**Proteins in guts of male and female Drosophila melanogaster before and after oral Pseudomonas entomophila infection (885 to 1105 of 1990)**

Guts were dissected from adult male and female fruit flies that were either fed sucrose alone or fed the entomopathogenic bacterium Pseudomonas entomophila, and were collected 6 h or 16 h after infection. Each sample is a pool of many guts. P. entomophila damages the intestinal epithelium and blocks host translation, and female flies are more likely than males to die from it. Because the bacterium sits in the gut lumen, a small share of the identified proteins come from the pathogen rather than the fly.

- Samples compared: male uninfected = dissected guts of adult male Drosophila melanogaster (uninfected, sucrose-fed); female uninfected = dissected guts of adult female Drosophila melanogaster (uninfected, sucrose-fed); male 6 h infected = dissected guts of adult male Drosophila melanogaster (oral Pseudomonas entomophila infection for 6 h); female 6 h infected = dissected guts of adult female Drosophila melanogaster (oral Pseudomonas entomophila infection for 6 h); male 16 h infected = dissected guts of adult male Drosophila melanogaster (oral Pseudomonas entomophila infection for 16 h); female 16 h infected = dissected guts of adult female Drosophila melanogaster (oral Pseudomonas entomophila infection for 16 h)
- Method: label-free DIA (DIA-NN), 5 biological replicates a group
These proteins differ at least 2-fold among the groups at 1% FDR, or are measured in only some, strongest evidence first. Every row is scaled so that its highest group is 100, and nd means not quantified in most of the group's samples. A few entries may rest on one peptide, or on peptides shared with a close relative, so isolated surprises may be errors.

gene	protein id	description	matched species	male uninfected	female uninfected	male 6 h infected	female 6 h infected	male 16 h infected	female 16 h infected
ND-B22	Q9VJZ4	NADH dehydrogenase [ubiquinone] 1 beta subcomplex subunit 9	Drosophila melanogaster	66	100	43	51	42	41
Dmel\CG16953	Q9VDK9	GH12359p	Drosophila melanogaster	74	100	54	63	41	44
Acat2	Q9W0H6	Uncharacterized protein	Drosophila melanogaster	47	45	79	59	90	100
Dmel\CG11980	Q8INP9	RE51612p	Drosophila melanogaster	61	48	93	80	99	100
CIAPIN1	Q9V3Y2	Anamorsin homolog	Drosophila melanogaster	55	44	89	75	96	100
LRR	A0A0B4KEE7	Leucine-rich repeat, isoform F	Drosophila melanogaster	57	46	100	75	100	94
Trs31	Q7K2Q8	Trafficking protein particle complex subunit 5	Drosophila melanogaster	62	100	42	57	42	43
Dmel\CG7966	Q9VFZ4	Methanethiol oxidase	Drosophila melanogaster	88	100	65	67	56	49
Nup358	A0A0B4K7J2	E3 SUMO-protein ligase RanBP2	Drosophila melanogaster	63	48	85	66	100	90
Wdr37	Q9VE73	WD repeat-containing protein 37	Drosophila melanogaster	45	93	32	100	29	100
Dmel\CG8249	A1ZA52	FI02132p	Drosophila melanogaster	100	47	68	35	55	nd
Sec20	Q9VNI9	IP18173p	Drosophila melanogaster	70	36	100	96	91	99
RpS15	Q7JZW2	40S ribosomal protein S15	Drosophila melanogaster	61	100	49	74	44	74
CG31879	Q7KTG0	LD45607p	Drosophila melanogaster	53	44	69	82	84	100
eIF2beta	P41375	Eukaryotic translation initiation factor 2 subunit 2	Drosophila melanogaster	66	100	51	72	49	63
EG:34F3.5	O77436	EG:34F3.5 protein	Drosophila melanogaster	100	57	41	nd	nd	nd
BcDNA:RE30174	Q9VZZ6	CG16985 protein	Drosophila melanogaster	100	38	92	54	89	55
EMC8-9	Q9W1Y1	ER membrane protein complex subunit 8/9 homolog	Drosophila melanogaster	51	26	65	72	82	100
mEFTu1	A1Z9E3	Elongation factor Tu	Drosophila melanogaster	57	45	93	78	95	100
CG2691	Q9VYA7	RRP12-like protein	Drosophila melanogaster	58	100	42	89	55	87
Drs	P41964	Drosomycin	Drosophila melanogaster	nd	30	nd	14	14	100
Bet1	Q9VVX6	Blocked early in transport 1, isoform A	Drosophila melanogaster	52	100	47	79	37	52
Ddx1	Q9VNV3	ATP-dependent RNA helicase Ddx1	Drosophila melanogaster	45	47	89	70	90	100
Polr2C	O97183	DNA-directed RNA polymerase II subunit RPB3	Drosophila melanogaster	56	24	78	58	100	79
Acp26Aa	P10333	Accessory gland-specific peptide 26Aa	Drosophila melanogaster	100	nd	15	nd	15	nd
Glys	Q9VFC8	Glycogen [starch] synthase	Drosophila melanogaster	81	52	100	55	92	48
RpL24-like	Q9VGN9	Probable ribosome biogenesis protein RLP24	Drosophila melanogaster	60	100	38	68	50	86
LSm7	Q9VJI7	U6 snRNA-associated Sm-like protein LSm7	Drosophila melanogaster	60	100	36	44	44	37
chic	P25843	Profilin	Drosophila melanogaster	58	34	73	88	77	100
GstE9	Q7K8X7	Glutathione S transferase E9	Drosophila melanogaster	100	46	84	46	79	37
Dmel\CG7322	Q9VWP2	RH57257p	Drosophila melanogaster	96	37	100	60	92	56
CPT2	Q9VZW7	Carnitine palmitoyltransferase 2	Drosophila melanogaster	54	49	100	80	100	93
Dmel\CG15818	Q9VM16	LP02603p	Drosophila melanogaster	61	47	71	34	100	48
CG1785	Q9W3C2	Ribosome biogenesis protein NOP53	Drosophila melanogaster	63	100	42	77	56	94
Fim	Q8IQZ7	FI19014p1	Drosophila melanogaster	53	46	91	78	87	100
Dmel\CG13323	Q4V4H7	IP04046p	Drosophila melanogaster	45	68	24	100	31	52
Anp32a	Q9V895	Acidic leucine-rich nuclear phosphoprotein 32 family member A	Drosophila melanogaster	90	35	94	69	100	85
Atet	Q9VQY4	ABC transporter expressed in trachea, isoform A	Drosophila melanogaster	34	100	nd	49	nd	31
CG3107	Q9V9E3	Presequence protease, mitochondrial	Drosophila melanogaster	53	47	97	56	100	97
Idgf2	Q9V3D4	Chitinase-like protein Idgf2	Drosophila melanogaster	40	38	49	61	65	100
eEF1beta	O96827	Probable elongation factor 1-beta	Drosophila melanogaster	50	27	57	53	74	100
Dmel\CG30195	Q9W226	GEO07239p1	Drosophila melanogaster	60	100	nd	33	nd	nd
anon-WO0172774.89	Q9VTY2	Uncharacterized protein, isoform A	Drosophila melanogaster	52	47	59	43	100	89
CG33169	Q8SY72	Single-pass membrane and coiled-coil domain-containing protein 4 homolog	Drosophila melanogaster	75	100	46	62	40	50
L2HGDH	Q9VJ28	L-2-hydroxyglutarate dehydrogenase, mitochondrial	Drosophila melanogaster	67	46	91	67	100	80
Stip1	Q9VPN5	Stress-induced-phosphoprotein 1	Drosophila melanogaster	58	46	74	69	89	100
Dmel\CG4554	Q9W246	DRIM domain-containing protein	Drosophila melanogaster	52	88	39	83	51	100
Paics	Q9I7S8	Bifunctional phosphoribosylaminoimidazole carboxylase/phosphoribosylaminoimidazole succinocarboxamide synthetase	Drosophila melanogaster	80	41	90	56	100	61
Taf6	P49847	Transcription initiation factor TFIID subunit 6	Drosophila melanogaster	nd	nd	77	34	100	71
Cyp318a1	Q9VYQ5	Probable cytochrome P450 318a1	Drosophila melanogaster	60	100	51	97	43	73
TrpRS	Q0KI98	Tryptophan--tRNA ligase	Drosophila melanogaster	46	53	73	73	83	100
COX7A	Q9VHS2	Cytochrome c oxidase subunit 7A, mitochondrial	Drosophila melanogaster	68	100	40	63	42	41
SmD2	Q9VI10	Probable small nuclear ribonucleoprotein Sm D2	Drosophila melanogaster	56	100	47	55	38	43
rpmA	Q1IF14	Large ribosomal subunit protein bL27	Pseudomonas entomophila	nd	nd	48	100	23	37
emei	Q9VTF5	Emei	Drosophila melanogaster	67	100	59	79	30	65
CG8611	Q86B47	Probable ATP-dependent RNA helicase CG8611	Drosophila melanogaster	49	100	34	53	46	69
BcDNA:LP07417	Q9W5E7	LP07417p	Drosophila melanogaster	66	100	50	75	40	59
GstS1	P41043	Glutathione S-transferase S1	Drosophila melanogaster	86	33	89	56	100	52
Hsc70-1	P29843	Heat shock 70 kDa protein cognate 1	Drosophila melanogaster	49	22	68	71	90	100
psd	Q1I433	Phosphatidylserine decarboxylase proenzyme	Pseudomonas entomophila	nd	nd	39	100	29	42
CG6183	Q7JWE2	GH09427p	Drosophila melanogaster	42	15	36	31	100	34
Dmel\CG14883	Q9VEU9	FI21838p1	Drosophila melanogaster	64	100	43	58	35	46
mRpS33	Q9VEV5	Small ribosomal subunit protein mS33	Drosophila melanogaster	64	100	50	63	38	44
Dmel\CG8034	Q9VWJ1	Uncharacterized protein, isoform A	Drosophila melanogaster	92	100	63	66	61	36
His3.3A/His3.3B/His3	C0HL66	Histone H3.3A	Drosophila melanogaster	100	75	58	48	63	46
GILT2	Q9VCK1	GILT-like protein 2	Drosophila melanogaster	75	100	35	36	43	32
Herc4	E8NHA2	HECT and RLD domain containing E3 ubiquitin ligase 4, isoform C	Drosophila melanogaster	56	44	96	69	100	82
BcDNA:RE30346	Q9VCD9	Uncharacterized protein, isoform C	Drosophila melanogaster	65	100	36	52	37	43
Dm_2L:23546	M9PEM2	Uncharacterized protein, isoform E	Drosophila melanogaster	86	33	100	82	95	97
Adi1	Q6AWN0	Acireductone dioxygenase	Drosophila melanogaster	100	66	72	54	62	43
Dmel\CG8199	Q9VHB8	2-oxoisovalerate dehydrogenase subunit alpha	Drosophila melanogaster	48	49	91	60	100	90
Pex16	Q9VPB9	Peroxisomal membrane protein PEX16	Drosophila melanogaster	73	100	54	78	47	55
CG3817	Q9VFE6	RRP15-like protein	Drosophila melanogaster	43	100	31	70	62	81
Dmel\CG3706	Q9V3E0	EG:BACR7A4.20 protein	Drosophila melanogaster	50	65	55	100	38	75
Myo28B1	Q8IPH8	Myosin 28B1, isoform B	Drosophila melanogaster	79	100	56	71	48	52
sgl	O02373	UDP-glucose 6-dehydrogenase	Drosophila melanogaster	60	48	90	66	93	100
pdxJ	Q1I5W1	Pyridoxine 5'-phosphate synthase	Pseudomonas entomophila	nd	nd	31	100	29	37
TORIP	Q9VW40	LD31235p	Drosophila melanogaster	68	100	49	53	49	49
ry	P10351	Xanthine dehydrogenase	Drosophila melanogaster	96	100	81	72	69	48
Dmel\CG32708	Q9W394	Activator of basal transcription 1	Drosophila melanogaster	52	100	47	90	51	89
PPO1	Q7K2W6	tyrosinase	Drosophila melanogaster	92	31	100	69	97	94
Rab11	O18335	Rab11	Drosophila melanogaster	74	100	55	82	39	59
CkIIbeta	P08182	Casein kinase II subunit beta	Drosophila melanogaster	51	37	84	68	99	100
l(1)10Bb	O97454	Protein BUD31 homolog	Drosophila melanogaster	74	100	48	70	47	55
bys	P51406	Bystin	Drosophila melanogaster	47	100	31	66	46	79
Tmem63	Q6NP91	Mechanosensitive cation channel Tmem63	Drosophila melanogaster	57	100	42	56	32	39
p47	Q7K3Z3	NSFL1 cofactor p47	Drosophila melanogaster	56	37	84	59	100	95
Timm29	Q9W4R8	RE03721p	Drosophila melanogaster	45	100	28	45	22	45
ox	Q9XY35	Cytochrome b-c1 complex subunit 9	Drosophila melanogaster	60	100	41	71	21	56
Ero1L	Q9V3A6	Ero1-like protein	Drosophila melanogaster	63	100	50	59	36	47
Dmel\CG11158	Q9I7S2	RH22417p	Drosophila melanogaster	43	100	42	61	33	52
Prx2	Q9V3P0	Peroxiredoxin 2	Drosophila melanogaster	56	37	81	61	100	71
CREG	Q9VEK7	Cellular repressor of E1A-stimulated genes, isoform A	Drosophila melanogaster	96	100	65	60	45	42
Dmel\CG34301	Q6IKG0	GEO11065p1	Drosophila melanogaster	46	100	26	61	nd	56
Rala	P48555	Ras-related protein Ral-a	Drosophila melanogaster	88	34	100	82	96	92
Trs33	Q9VF82	Trafficking protein particle complex subunit 6B	Drosophila melanogaster	69	100	41	61	48	51
Ank2	M9MRX4	Ankyrin 2, isoform U	Drosophila melanogaster	60	56	80	41	100	48
Nplp2	Q9VU58	Neuropeptide-like 2	Drosophila melanogaster	51	100	35	52	29	46
Gale	Q9W0P5	UDP-glucose 4-epimerase	Drosophila melanogaster	59	41	100	65	97	90
Dmel\CG5162	Q9VX69	FI01450p	Drosophila melanogaster	100	41	50	37	62	32
PRAS40	Q7JXA2	LOBE	Drosophila melanogaster	32	50	100	38	80	84
PDZ-GEF	Q9VMF3	Dizzy isoform AII	Drosophila melanogaster	100	74	66	55	55	42
CG31177	Q9VD85	Aminopeptidase	Drosophila melanogaster	35	40	33	62	nd	100
t	Q9W369	Beta-alanyl-dopamine/carcinine hydrolase	Drosophila melanogaster	65	36	100	50	95	50
l(1)G0004	Q9VR89	RNA-binding protein pno1	Drosophila melanogaster	52	100	38	66	52	72
CaBP1	Q9V438	Protein disulfide-isomerase A6 homolog	Drosophila melanogaster	73	30	80	94	77	100
CG34242-RA	A1A6X2	IP16893p	Drosophila melanogaster	63	100	45	68	40	46
COX4	Q9VIQ8	Cytochrome c oxidase subunit 4	Drosophila melanogaster	77	100	46	64	48	49
CanA-14F	Q9VXF1	Serine/threonine-protein phosphatase 2B catalytic subunit 3	Drosophila melanogaster	82	38	96	63	100	74
Dmel\CG7519	Q9VP29	RE39629p	Drosophila melanogaster	70	100	40	86	50	70
raptor	Q9W437	Raptor, isoform B	Drosophila melanogaster	78	49	100	81	97	86
His2B	P02283	Histone H2B	Drosophila melanogaster	80	100	52	45	50	39
Ugt35A1	Q9VGS9	LD21102p	Drosophila melanogaster	60	38	100	71	97	84
ATPsynG	Q9VKM3	ATP synthase subunit	Drosophila melanogaster	54	100	37	53	42	43
cu	A8JQX3	Nocturnin	Drosophila melanogaster	57	100	35	53	23	51
ND-B14	Q7JZK1	NADH dehydrogenase [ubiquinone] 1 alpha subcomplex subunit 6	Drosophila melanogaster	70	100	49	70	38	52
RpL7A	P46223	Large ribosomal subunit protein eL8	Drosophila melanogaster	65	100	49	68	46	64
Dmel\CG1628	Q7KVQ8	Uncharacterized protein, isoform B	Drosophila melanogaster	46	100	29	50	30	43
APP-BP1	Q9VTE9	Nedd8-activating enzyme E1 regulatory subunit	Drosophila melanogaster	79	39	92	77	100	93
CG17726	Q9VGR2	Protein arginine methyltransferase NDUFAF7 homolog, mitochondrial	Drosophila melanogaster	40	36	85	65	100	93
Hsp60A/Hsp60C	O02649	Heat shock protein 60A	Drosophila melanogaster	65	41	87	67	97	100
Dmel\CG9380	Q0E8V8	MIP09469p	Drosophila melanogaster	75	100	63	59	49	46
Lam	P08928	Lamin Dm0	Drosophila melanogaster	93	49	100	73	98	76
glpK	Q1IE16	Glycerol kinase	Pseudomonas entomophila	nd	nd	29	100	25	46
Art3	Q9VFB3	Arginine methyltransferase 3, isoform A	Drosophila melanogaster	45	64	44	70	57	100
Mpc1	Q7KSC4	Mitochondrial pyruvate carrier 1	Drosophila melanogaster	100	26	90	90	81	84
cindr	A0A0B4KI34	CIN85 and CD2AP related, isoform J	Drosophila melanogaster	74	42	95	79	100	94
HDAC1	Q94517	Histone deacetylase HDAC1	Drosophila melanogaster	75	47	98	83	94	100
Vha100-4	Q9VE77	V-type proton ATPase subunit a	Drosophila melanogaster	73	100	69	73	55	35
Dmel\CG5611	Q9VB17	IP11341p	Drosophila melanogaster	57	36	97	86	100	85
TM9SF3	Q9VRN1	Transmembrane 9 superfamily member	Drosophila melanogaster	68	100	51	65	43	54
Prosalpha6	P12881	Proteasome subunit alpha type-1	Drosophila melanogaster	54	45	85	61	100	96
LamC	Q03427	Lamin-C	Drosophila melanogaster	77	47	95	80	100	83
Tsp42Ec	Q9NB13	Tetraspanin	Drosophila melanogaster	73	100	47	49	28	22
GNBP-like	A0ZWY4	CG12780 protein	Drosophila melanogaster	100	55	38	21	35	nd
Cyp4d1	P33269	Cytochrome P450 4d1	Drosophila melanogaster	65	100	58	91	51	49
Srp19	P49963	Signal recognition particle 19 kDa protein	Drosophila melanogaster	57	100	45	62	45	50
Rab4	Q7KY04	Small monomeric GTPase	Drosophila melanogaster	87	100	65	60	48	45
CT21241	Q9VWZ7	FI21454p1	Drosophila melanogaster	100	57	88	49	91	54
RpS24	Q9W229	40S ribosomal protein S24	Drosophila melanogaster	60	100	41	71	43	59
MFS14	Q8MRP7	Putative inorganic phosphate cotransporter	Drosophila melanogaster	88	100	47	50	38	28
mRpL54	Q9W2M8	Large ribosomal subunit protein mL54	Drosophila melanogaster	71	100	56	85	49	62
Dmel\CG11594	Q9VZJ8	FGGY carbohydrate kinase domain-containing protein	Drosophila melanogaster	57	29	97	36	100	42
Dmel\CG9915	A8JV07	Uncharacterized protein, isoform B	Drosophila melanogaster	87	100	50	62	43	45
CG45078	C0HK94	Uncharacterized protein CG45078	Drosophila melanogaster	51	39	79	87	83	100
mRpS24	Q9VCC3	Small ribosomal subunit protein uS3m	Drosophila melanogaster	73	100	61	83	44	53
fat-spondin	Q7KN04	Spondin-1	Drosophila melanogaster	86	89	49	86	41	100
qkr58E-1	Q9W255	GH05812p	Drosophila melanogaster	68	43	100	70	98	85
ebi	Q95RJ9	F-box-like/WD repeat-containing protein ebi	Drosophila melanogaster	64	43	94	80	100	89
Nup153	Q9VXE6	Nuclear pore complex protein Nup153	Drosophila melanogaster	68	44	90	81	99	100
Dmel\CG9953	Q9VS02	Serine protease K12H4.7	Drosophila melanogaster	86	38	100	56	47	32
M1BP	Q9VHM3	LD30467p	Drosophila melanogaster	82	100	47	51	49	45
Ent2	Q9VMB6	Equilibrative nucleoside transporter 2, isoform A	Drosophila melanogaster	86	100	54	66	46	46
Nmda1	Q7JRM9	GH11283p	Drosophila melanogaster	97	100	66	32	84	30
Gss2	Q86B44	Glutathione synthetase	Drosophila melanogaster	71	47	100	68	100	76
Tsp42Er	Q1EC46	IP01817p	Drosophila melanogaster	48	100	nd	28	nd	nd
Mecr	Q9V6U9	Enoyl-[acyl-carrier-protein] reductase, mitochondrial	Drosophila melanogaster	62	45	99	65	100	80
mod(mdg4)	Q86B87	Modifier of mdg4	Drosophila melanogaster	37	nd	100	45	97	80
G6pd	P12646	Glucose-6-phosphate 1-dehydrogenase	Drosophila melanogaster	83	41	100	45	82	40
drn	Q9VHF4	Doctor no, isoform B	Drosophila melanogaster	66	100	39	35	30	32
rplN	Q1IFV6	Large ribosomal subunit protein uL14	Pseudomonas entomophila	nd	nd	42	100	29	44
Dmel\CG15445	Q9VRF3	LD38858p	Drosophila melanogaster	54	100	37	62	30	59
Dmel\CG8778	A1Z934	SD19268p	Drosophila melanogaster	59	39	81	56	100	77
ligA	Q1ICK0	DNA ligase	Pseudomonas entomophila	nd	nd	36	100	30	53
HmgD/HmgZ	Q05783	High mobility group protein D	Drosophila melanogaster	100	83	62	40	56	37
CG9286	Q9VFR0	Protein BCCIP homolog	Drosophila melanogaster	29	59	56	58	72	100
Tim22	Q8IN78	Mitochondrial import inner membrane translocase subunit Tim22	Drosophila melanogaster	46	100	48	51	45	53
CT19169	Q961R9	GH09241p	Drosophila melanogaster	98	100	78	69	70	47
Dmel\CG17544	Q9VIX4	Acyl-coenzyme A oxidase	Drosophila melanogaster	47	57	69	95	66	100
ETFB	Q0KHZ6	Electron transfer flavoprotein subunit beta	Drosophila melanogaster	58	35	82	57	100	70
alphaSnap	Q23983	Alpha-soluble NSF attachment protein	Drosophila melanogaster	50	44	76	49	100	75
CG8054	Q961H2	GH23453p	Drosophila melanogaster	46	100	23	42	26	33
Dmel\CG14495	A1ZB23	IP19117p	Drosophila melanogaster	90	100	nd	nd	22	31
mRpS28	A1ZBA5	FI07234p	Drosophila melanogaster	76	100	55	80	48	56
CG17931	Q9VEW2	Putative SERF-like protein	Drosophila melanogaster	77	100	52	78	44	52
Dmel\CG12325	Q5U0X8	LD10780p	Drosophila melanogaster	40	70	57	89	61	100
lectin-29Ca	Q9VLM0	Lectin-29Ca	Drosophila melanogaster	100	nd	23	nd	16	nd
Obp83cd	Q9VNL1	Odorant-binding protein 83cd	Drosophila melanogaster	100	91	58	61	46	43
betaggt-I	Q24173	Geranylgeranyl transferase type-1 subunit beta	Drosophila melanogaster	57	33	100	94	84	95
rpmB	Q1I2U5	Large ribosomal subunit protein bL28	Pseudomonas entomophila	nd	nd	49	100	38	54
Dmel\CG8064	Q9VE98	GH01043p	Drosophila melanogaster	60	100	43	89	57	83
Dmel\CG12177	Q9VYA1	RE18811p	Drosophila melanogaster	44	40	89	40	100	74
Cyp12a5	Q9VE01	Probable cytochrome P450 12a5, mitochondrial	Drosophila melanogaster	90	49	100	64	71	52
Damm	Q7KHI6	Daydream	Drosophila melanogaster	45	84	76	100	55	86
Pgd	P41572	6-phosphogluconate dehydrogenase, decarboxylating	Drosophila melanogaster	94	46	95	51	100	50
RpL18A	P41093	Large ribosomal subunit protein eL20	Drosophila melanogaster	74	100	56	87	47	76
Ugt37A3	Q9VG29	UDP-glycosyltransferase family 37 member A3	Drosophila melanogaster	100	59	76	49	62	37
CG13096	Q9VLK2	Ribosomal L1 domain-containing protein CG13096	Drosophila melanogaster	54	70	48	74	67	100
Dmel\CG7382	Q9VMR0	Mitochondrial import inner membrane translocase subunit Tim21	Drosophila melanogaster	89	100	66	78	49	55
Taf3	Q9V4D4	TBP-associated factor 3	Drosophila melanogaster	27	100	31	26	32	32
Dmel\CG9903	Q9VXF5	P3 protein	Drosophila melanogaster	100	66	83	59	47	34
sta	P38979	Small ribosomal subunit protein uS2	Drosophila melanogaster	47	50	57	63	84	100
Q9VU21	Q9VU21	Uncharacterized protein	Drosophila melanogaster	74	100	73	73	38	58
Gart	P00967	Trifunctional purine biosynthetic protein adenosine-3	Drosophila melanogaster	67	43	84	52	100	75
RhoGDI	Q9VW59	Rho GDP-dissociation inhibitor 3	Drosophila melanogaster	74	100	56	68	47	53
trio	Q7KVD1	Trio, isoform A	Drosophila melanogaster	57	100	49	53	48	41
Nt5a	Q961B3	5'-nucleotidase domain-containing protein 1	Drosophila melanogaster	44	nd	84	52	100	68
flr	Q9VU68	Actin-interacting protein 1	Drosophila melanogaster	73	40	100	84	97	99
mRpL20	Q9VU36	Large ribosomal subunit protein bL20m	Drosophila melanogaster	81	100	60	86	49	61
pyrB	Q1I3U2	Aspartate carbamoyltransferase catalytic subunit	Pseudomonas entomophila	nd	nd	34	100	27	52
Hibadh	Q9V8M5	3-hydroxyisobutyrate dehydrogenase, mitochondrial	Drosophila melanogaster	50	36	71	39	100	50
Akap200	Q9VLL3	A-kinase anchor protein 200	Drosophila melanogaster	63	23	62	92	64	100
Dmel\CG6878	Q9VUM2	Reactive oxygen species modulator 1	Drosophila melanogaster	56	100	40	61	37	43
Dmel\CG34132	Q0E8V7	Mitochondrial import inner membrane translocase subunit	Drosophila melanogaster	50	100	30	65	45	49
Tango9	Q9VGF5	LP09696p	Drosophila melanogaster	63	100	28	45	22	30
Pgm1	Q9VUY9	Phosphoglucomutase 1	Drosophila melanogaster	71	52	90	49	100	50
px	Q9W244	Plexus, isoform A	Drosophila melanogaster	100	29	53	40	49	29
mle	P24785	Dosage compensation regulator mle	Drosophila melanogaster	71	44	86	45	100	58
Ist1	Q9VRY6	IST1 homolog	Drosophila melanogaster	50	57	100	84	98	85
CG5969	Q9VPE4	Vacuolar ATPase assembly integral membrane protein VMA21 homolog	Drosophila melanogaster	52	100	31	54	27	43
CG32669	P83740	Putative sodium-dependent multivitamin transporter	Drosophila melanogaster	67	100	41	67	41	48
Msr-110	Q8IQ63	Msr-110, isoform C	Drosophila melanogaster	100	nd	62	29	84	40
Dmel\CG3270	A1Z6N5	FAD-dependent oxidoreductase domain-containing protein 1	Drosophila melanogaster	65	33	100	58	75	58
Tim14	Q9VTJ8	Mitochondrial import inner membrane translocase subunit TIM14	Drosophila melanogaster	74	100	53	82	43	62
Echs1	Q7JR58	Enoyl-CoA hydratase, short chain 1, isoform A	Drosophila melanogaster	73	45	95	76	100	82
Gdh	P54385	Glutamate dehydrogenase, mitochondrial	Drosophila melanogaster	68	43	100	97	94	91
RIOK1	Q9VTL5	Serine/threonine-protein kinase RIO1	Drosophila melanogaster	54	71	48	69	62	100
Dmel\CG14450	Q9VNR9	RE67859p	Drosophila melanogaster	100	67	93	49	nd	32
Sph242	Q95RS6	Phenoloxidase-activating factor 2	Drosophila melanogaster	81	100	31	79	36	79
anon-WO0118547.398	Q9V9U3	LD45254p	Drosophila melanogaster	89	44	100	65	92	70
Dmel\CG9784	M9PHS8	Uncharacterized protein, isoform C	Drosophila melanogaster	69	42	100	73	82	84